Human plasma lipids in metabolic syndrome patients across three visits and in healthy controls

Plasma from people with metabolic syndrome, sampled at three separate visits, and from healthy controls was profiled by reversed-phase LC-MS lipidomics in positive ion mode. Metabolic syndrome is a cluster of central obesity, insulin resistance, dyslipidaemia and hypertension. The study does not say what happened between visits. Lipids are named by sum composition: total carbons and double bonds across all fatty chains, without assigning individual chains.

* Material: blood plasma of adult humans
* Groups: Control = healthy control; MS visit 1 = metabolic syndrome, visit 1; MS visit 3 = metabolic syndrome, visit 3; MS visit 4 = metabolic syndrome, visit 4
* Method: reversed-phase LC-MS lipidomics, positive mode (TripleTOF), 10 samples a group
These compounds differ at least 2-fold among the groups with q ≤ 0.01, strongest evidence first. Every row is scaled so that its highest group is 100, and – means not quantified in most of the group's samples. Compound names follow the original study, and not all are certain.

{"Molecule": "TG 54:1", "Control": 36, "MS visit 1": 84, "MS visit 3": 100, "MS visit 4": 47}
{"Molecule": "DG 36:4", "Control": 40, "MS visit 1": 82, "MS visit 3": 96, "MS visit 4": 100}
{"Molecule": "DG 38:5", "Control": 31, "MS visit 1": 75, "MS visit 3": 100, "MS visit 4": 89}
{"Molecule": "DG 36:5", "Control": 27, "MS visit 1": 84, "MS visit 3": 89, "MS visit 4": 100}
{"Molecule": "SM 33:0", "Control": 74, "MS visit 1": 79, "MS visit 3": 100, "MS visit 4": 38}

Three diacylglycerols (DG 36:4, DG 38:5 and DG 36:5) are two- to nearly four-fold lower in controls than at any patient visit. This fits the raised glycerolipid levels typical of insulin resistance. Because the study does not describe any intervention or timing between visits, differences among the three visits cannot be attributed to a specific cause.